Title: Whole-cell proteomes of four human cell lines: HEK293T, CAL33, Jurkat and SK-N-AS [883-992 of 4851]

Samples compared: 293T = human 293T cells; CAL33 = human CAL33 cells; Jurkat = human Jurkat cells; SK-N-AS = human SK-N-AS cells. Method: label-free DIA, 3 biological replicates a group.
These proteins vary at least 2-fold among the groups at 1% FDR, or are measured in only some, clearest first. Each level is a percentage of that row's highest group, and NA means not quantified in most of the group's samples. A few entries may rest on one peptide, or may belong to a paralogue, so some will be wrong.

  Inhibitor of nuclear factor kappa-B kinase-interacting protein (IKBIP) [Q70UQ0]: 293T = 66, CAL33 = 69, Jurkat = 21, SK-N-AS = 100
  Dehydrogenase/reductase SDR family member 6 (BDH2) [Q9BUT1]: 293T = 49, CAL33 = 10, Jurkat = 89, SK-N-AS = 100
  Peripherin (PRPH) [P41219]: 293T = 9, CAL33 = 18, Jurkat = 10, SK-N-AS = 100
  tRNA (carboxymethyluridine(34)-5-O)-methyltransferase ALKBH8 (ALKBH8) [Q96BT7]: 293T = 100, CAL33 = 38, Jurkat = 54, SK-N-AS = 15
  Iron-sulfur cluster co-chaperone protein HscB (HSCB) [Q8IWL3]: 293T = 100, CAL33 = 52, Jurkat = 21, SK-N-AS = 90
  Thymidine kinase, cytosolic (TK1) [P04183]: 293T = 81, CAL33 = 100, Jurkat = 23, SK-N-AS = 90
  Dimethyladenosine transferase 2, mitochondrial (TFB2M) [Q9H5Q4]: 293T = 31, CAL33 = 30, Jurkat = 21, SK-N-AS = 100
  Leucine zipper protein 1 (LUZP1) [Q86V48]: 293T = 35, CAL33 = 100, Jurkat = 25, SK-N-AS = 59
  Splicing regulator ARVCF (ARVCF) [O00192]: 293T = 25, CAL33 = 100, Jurkat = 10, SK-N-AS = 36
  Overexpressed in colon carcinoma 1 protein (OCC1) [Q8TAD7]: 293T = 16, CAL33 = 40, Jurkat = 100, SK-N-AS = 97
  Early endosome antigen 1 (EEA1) [Q15075]: 293T = 43, CAL33 = 100, Jurkat = 25, SK-N-AS = 65
  Vacuole membrane protein 1 (VMP1) [Q96GC9]: 293T = 54, CAL33 = 17, Jurkat = 30, SK-N-AS = 100
  Decorin (DCN) [P07585]: 293T = 8, CAL33 = 11, Jurkat = 8, SK-N-AS = 100
  Chronophin (PDXP) [Q96GD0]: 293T = 62, CAL33 = 20, Jurkat = 100, SK-N-AS = 22
  Rho guanine nucleotide exchange factor 10 (ARHGEF10) [O15013]: 293T = 37, CAL33 = 60, Jurkat = 14, SK-N-AS = 100
  Sodium-dependent neutral amino acid transporter B(0)AT2 (SLC6A15) [Q9H2J7]: 293T = 100, CAL33 = 49, Jurkat = 7, SK-N-AS = 56
  Dihydropteridine reductase (QDPR) [P09417]: 293T = 34, CAL33 = 18, Jurkat = 34, SK-N-AS = 100
  Glycerol-3-phosphate dehydrogenase 1-like protein (GPD1L) [Q8N335]: 293T = 93, CAL33 = 19, Jurkat = 100, SK-N-AS = 37
  Protein C-ets-1 (ETS1) [P14921]: 293T = 2, CAL33 = 15, Jurkat = 100, SK-N-AS = 5
  Epsin-2 (EPN2) [O95208]: 293T = 66, CAL33 = 100, Jurkat = 17, SK-N-AS = 51
  Aminopeptidase B (RNPEP) [Q9H4A4]: 293T = 49, CAL33 = 100, Jurkat = 26, SK-N-AS = 78
  Extended synaptotagmin-2 (ESYT2) [H7BXI1]: 293T = 24, CAL33 = 36, Jurkat = 100, SK-N-AS = 33
  NAD(+) hydrolase SARM1 (SARM1) [Q6SZW1]: 293T = 83, CAL33 = NA, Jurkat = 14, SK-N-AS = 100
  Persulfide dioxygenase ETHE1, mitochondrial (ETHE1) [O95571]: 293T = 23, CAL33 = 79, Jurkat = 100, SK-N-AS = 46
  Telomeric repeat-binding factor 2-interacting protein 1 (TERF2IP) [Q9NYB0]: 293T = 49, CAL33 = 23, Jurkat = 100, SK-N-AS = 45
  Peptidyl-tRNA hydrolase 2, mitochondrial (PTRH2) [Q9Y3E5]: 293T = 72, CAL33 = 20, Jurkat = 59, SK-N-AS = 100
  Diphthine methyltransferase (DPH7) [Q9BTV6]: 293T = 100, CAL33 = 58, Jurkat = 68, SK-N-AS = 11
  Pyridoxal-dependent decarboxylase domain-containing protein 1 (PDXDC1) [Q6P996]: 293T = 38, CAL33 = 100, Jurkat = 24, SK-N-AS = 35
  CD48 antigen (CD48) [P09326]: 293T = 2, CAL33 = 2, Jurkat = 100, SK-N-AS = NA
  AP2-associated protein kinase 1 (AAK1) [Q2M2I8]: 293T = 23, CAL33 = 46, Jurkat = 44, SK-N-AS = 100
  Cerebral cavernous malformations 2 protein (CCM2) [Q9BSQ5]: 293T = 16, CAL33 = 100, Jurkat = 64, SK-N-AS = 68
  Phospholipid-transporting ATPase IG (ATP11C) [Q8NB49]: 293T = 71, CAL33 = 16, Jurkat = 38, SK-N-AS = 100
  Echinoderm microtubule-associated protein-like 1 (EML1) [O00423]: 293T = 68, CAL33 = 70, Jurkat = 10, SK-N-AS = 100
  WD repeat-containing protein 48 (WDR48) [Q8TAF3]: 293T = 100, CAL33 = 21, Jurkat = 81, SK-N-AS = 40
  Nuclear receptor coactivator 7 (NCOA7) [Q8NI08]: 293T = 21, CAL33 = 64, Jurkat = 32, SK-N-AS = 100
  Fructose-bisphosphate aldolase C (ALDOC) [P09972]: 293T = 21, CAL33 = 36, Jurkat = 100, SK-N-AS = 40
  Mitochondrial Rho GTPase 1 (RHOT1) [Q8IXI2]: 293T = 22, CAL33 = 43, Jurkat = 100, SK-N-AS = 25
  Intercellular adhesion molecule 1 (ICAM1) [P05362]: 293T = NA, CAL33 = 6, Jurkat = 29, SK-N-AS = 100
  Transient receptor potential cation channel subfamily M member 4 (TRPM4) [Q8TD43]: 293T = 7, CAL33 = 100, Jurkat = NA, SK-N-AS = 6
  Proto-oncogene vav (VAV1) [P15498]: 293T = 24, CAL33 = 10, Jurkat = 100, SK-N-AS = 2
  Semaphorin-4B (SEMA4B) [Q9NPR2]: 293T = 10, CAL33 = 85, Jurkat = 21, SK-N-AS = 100
  E3 ubiquitin-protein ligase TRIM47 (TRIM47) [Q96LD4]: 293T = 13, CAL33 = 100, Jurkat = 4, SK-N-AS = 98
  Disabled homolog 2-interacting protein (DAB2IP) [Q5VWQ8]: 293T = 13, CAL33 = 100, Jurkat = 19, SK-N-AS = 14
  Claudin-1 (CLDN1) [O95832]: 293T = 3, CAL33 = 100, Jurkat = NA, SK-N-AS = NA
  RNA binding protein fox-1 homolog 2 (RBFOX2) [O43251]: 293T = 89, CAL33 = 82, Jurkat = 15, SK-N-AS = 100
  AT-rich interactive domain-containing protein 3B (ARID3B) [Q8IVW6]: 293T = 100, CAL33 = 15, Jurkat = 16, SK-N-AS = 7
  Telomeric repeat-binding factor 2 (TERF2) [Q15554]: 293T = 59, CAL33 = 21, Jurkat = 100, SK-N-AS = 51
  Glutathione peroxidase 7 (GPX7) [Q96SL4]: 293T = 12, CAL33 = 18, Jurkat = 7, SK-N-AS = 100
  Interleukin-1 receptor antagonist protein (IL1RN) [P18510]: 293T = NA, CAL33 = 100, Jurkat = NA, SK-N-AS = 8
  Adhesion G protein-coupled receptor L2 (ADGRL2) [O95490]: 293T = 17, CAL33 = 8, Jurkat = 10, SK-N-AS = 100
  Poly [ADP-ribose] polymerase 1 (PARP1) [P09874]: 293T = 100, CAL33 = 26, Jurkat = 30, SK-N-AS = 39
  RecQ-like DNA helicase BLM (BLM) [P54132]: 293T = 74, CAL33 = 22, Jurkat = 100, SK-N-AS = 22
  Rap1 GTPase-GDP dissociation stimulator 1 (RAP1GDS1) [P52306]: 293T = 25, CAL33 = 39, Jurkat = 100, SK-N-AS = 37
  Integrin alpha-5 (ITGA5) [P08648]: 293T = 19, CAL33 = 21, Jurkat = 24, SK-N-AS = 100
  Alpha-1,3-mannosyl-glycoprotein 2-beta-N-acetylglucosaminyltransferase (MGAT1) [P26572]: 293T = 31, CAL33 = 100, Jurkat = 16, SK-N-AS = 28
  Inactive phospholipase C-like protein 1 (PLCL1) [Q15111]: 293T = 100, CAL33 = 5, Jurkat = 22, SK-N-AS = 55
  Tyrosine-protein kinase Lyn (LYN) [P07948]: 293T = 33, CAL33 = 100, Jurkat = 16, SK-N-AS = 42
  Transmembrane protein 119 (TMEM119) [Q4V9L6]: 293T = 2, CAL33 = 15, Jurkat = 7, SK-N-AS = 100
  Clusterin (CLU) [P10909]: 293T = 35, CAL33 = 100, Jurkat = 6, SK-N-AS = 48
  3-ketoacyl-CoA thiolase, peroxisomal (ACAA1) [P09110]: 293T = 38, CAL33 = 44, Jurkat = 100, SK-N-AS = 21
  GDP-L-fucose synthase (GFUS) [Q13630]: 293T = 24, CAL33 = 100, Jurkat = 50, SK-N-AS = 89
  HLA class I histocompatibility antigen, C alpha chain (HLA-C) [P10321]: 293T = 100, CAL33 = 88, Jurkat = 54, SK-N-AS = 17
  Peroxisomal ATPase PEX6 (PEX6) [Q13608]: 293T = 18, CAL33 = 100, Jurkat = 34, SK-N-AS = 81
  Complement decay-accelerating factor (CD55) [P08174]: 293T = 35, CAL33 = 100, Jurkat = 13, SK-N-AS = NA
  Mannosyl-oligosaccharide 1,2-alpha-mannosidase IA (MAN1A1) [P33908]: 293T = 75, CAL33 = 13, Jurkat = 18, SK-N-AS = 100
  TRIO and F-actin-binding protein (TRIOBP) [Q9H2D6]: 293T = 22, CAL33 = 100, Jurkat = 18, SK-N-AS = 27
  Phosphatidylinositol 5-phosphate 4-kinase type-2 gamma (PIP4K2C) [Q8TBX8]: 293T = 58, CAL33 = 100, Jurkat = 22, SK-N-AS = 93
  Amyloid-beta precursor protein (APP) [P05067]: 293T = 39, CAL33 = 100, Jurkat = 8, SK-N-AS = 58
  Cordon-bleu protein-like 1 (COBLL1) [Q53SF7]: 293T = 9, CAL33 = 100, Jurkat = 12, SK-N-AS = 8
  Protein adenylyltransferase SelO, mitochondrial (SELENOO) [Q9BVL4]: 293T = 56, CAL33 = 100, Jurkat = 19, SK-N-AS = 18
  Diacylglycerol lipase-beta (DAGLB) [Q8NCG7]: 293T = 28, CAL33 = 100, Jurkat = 20, SK-N-AS = 67
  Acetyl-CoA acetyltransferase, cytosolic (ACAT2) [Q9BWD1]: 293T = 32, CAL33 = 30, Jurkat = 100, SK-N-AS = 24
  6-phosphofructo-2-kinase/fructose-2,6-bisphosphatase 3 (PFKFB3) [Q16875]: 293T = 40, CAL33 = 100, Jurkat = 27, SK-N-AS = 17
  6-phosphofructo-2-kinase/fructose-2,6-bisphosphatase 2 (PFKFB2) [O60825]: 293T = 38, CAL33 = 100, Jurkat = 23, SK-N-AS = 4
  Vacuolar protein sorting-associated protein 37C (VPS37C) [A5D8V6]: 293T = 60, CAL33 = 76, Jurkat = 10, SK-N-AS = 100
  Histone chaperone ASF1A (ASF1A) [Q9Y294]: 293T = 25, CAL33 = 24, Jurkat = 100, SK-N-AS = 20
  Cartilage-associated protein (CRTAP) [O75718]: 293T = 53, CAL33 = 45, Jurkat = 22, SK-N-AS = 100
  Hydroxyacylglutathione hydrolase, mitochondrial (HAGH) [Q16775]: 293T = 25, CAL33 = 33, Jurkat = 100, SK-N-AS = 25
  DCC-interacting protein 13-beta (APPL2) [Q8NEU8]: 293T = 13, CAL33 = 10, Jurkat = NA, SK-N-AS = 100
  Protein FAM241B (FAM241B) [Q96D05]: 293T = 66, CAL33 = 44, Jurkat = 100, SK-N-AS = 16
  Pleckstrin homology domain-containing family F member 2 (PLEKHF2) [Q9H8W4]: 293T = 22, CAL33 = 100, Jurkat = 35, SK-N-AS = 17
  Cysteine-rich protein 1 (CRIP1) [P50238]: 293T = 15, CAL33 = 34, Jurkat = 100, SK-N-AS = 41
  Sickle tail protein homolog (KIAA1217) [Q5T5P2]: 293T = 12, CAL33 = 100, Jurkat = 24, SK-N-AS = 6
  Uveal autoantigen with coiled-coil domains and ankyrin repeats (UACA) [Q9BZF9]: 293T = 44, CAL33 = 100, Jurkat = 23, SK-N-AS = 65
  Neuronal calcium sensor 1 (NCS1) [P62166]: 293T = 42, CAL33 = 48, Jurkat = 20, SK-N-AS = 100
  Spectrin beta chain, non-erythrocytic 2 (SPTBN2) [O15020]: 293T = 100, CAL33 = 76, Jurkat = 56, SK-N-AS = 18
  DNA damage-binding protein 2 (DDB2) [Q92466]: 293T = 19, CAL33 = 100, Jurkat = 52, SK-N-AS = 34
  Mitochondrial import inner membrane translocase subunit Tim8 B (TIMM8B) [Q9Y5J9]: 293T = 100, CAL33 = 28, Jurkat = 71, SK-N-AS = 17
  CCAAT/enhancer-binding protein gamma (CEBPG) [P53567]: 293T = 54, CAL33 = 100, Jurkat = 91, SK-N-AS = 9
  Protein furry homolog-like (FRYL) [O94915]: 293T = 26, CAL33 = 100, Jurkat = 95, SK-N-AS = 57
  Serine/threonine-protein kinase Chk1 (CHEK1) [O14757]: 293T = 72, CAL33 = 33, Jurkat = 100, SK-N-AS = 24
  Destrin (DSTN) [P60981]: 293T = 17, CAL33 = 100, Jurkat = 28, SK-N-AS = 84
  Cadherin-3 (CDH3) [P22223]: 293T = 18, CAL33 = 100, Jurkat = 19, SK-N-AS = 6
  VPS35 endosomal protein-sorting factor-like (VPS35L) [Q7Z3J2]: 293T = 81, CAL33 = 17, Jurkat = 88, SK-N-AS = 100
  E3 ubiquitin-protein ligase TRIM65 (TRIM65) [Q6PJ69]: 293T = 63, CAL33 = 23, Jurkat = 49, SK-N-AS = 100
  Serine protease FAM111B (FAM111B) [Q6SJ93]: 293T = NA, CAL33 = 100, Jurkat = 95, SK-N-AS = 13
  Adhesion G protein-coupled receptor E5 (ADGRE5) [P48960]: 293T = 12, CAL33 = 99, Jurkat = 46, SK-N-AS = 100
  ADP-ribose glycohydrolase OARD1 (OARD1) [Q9Y530]: 293T = 25, CAL33 = 28, Jurkat = 100, SK-N-AS = 36
  Transmembrane protein 120B (TMEM120B) [A0PK00]: 293T = 37, CAL33 = 2, Jurkat = 37, SK-N-AS = 100
  Endophilin-A2 (SH3GL1) [Q99961]: 293T = 73, CAL33 = 100, Jurkat = 22, SK-N-AS = 76
  Annexin A10 (ANXA10) [Q9UJ72]: 293T = NA, CAL33 = 100, Jurkat = 7, SK-N-AS = 30
  DNA mismatch repair protein Msh2 (MSH2) [P43246]: 293T = 100, CAL33 = 88, Jurkat = 12, SK-N-AS = 60
  Neural cell adhesion molecule 1 (NCAM1) [P13591]: 293T = 100, CAL33 = 28, Jurkat = 13, SK-N-AS = 49
  Heat shock protein beta-8 (HSPB8) [Q9UJY1]: 293T = 6, CAL33 = 100, Jurkat = NA, SK-N-AS = 8
  Endoplasmic reticulum-Golgi intermediate compartment protein 1 (ERGIC1) [Q969X5]: 293T = 25, CAL33 = 25, Jurkat = 100, SK-N-AS = 80
  Tetratricopeptide repeat protein 19, mitochondrial (TTC19) [Q6DKK2]: 293T = 86, CAL33 = 63, Jurkat = 100, SK-N-AS = 23
  Tubulin beta-3 chain (TUBB3) [Q13509]: 293T = 22, CAL33 = 44, Jurkat = 19, SK-N-AS = 100
  Calsyntenin-1 (CLSTN1) [O94985]: 293T = 46, CAL33 = 100, Jurkat = 37, SK-N-AS = 10
  Zinc phosphodiesterase ELAC protein 2 (ELAC2) [Q9BQ52]: 293T = 100, CAL33 = 53, Jurkat = 62, SK-N-AS = 25
  Ribonuclease H2 subunit A (RNASEH2A) [O75792]: 293T = 33, CAL33 = 21, Jurkat = 100, SK-N-AS = 23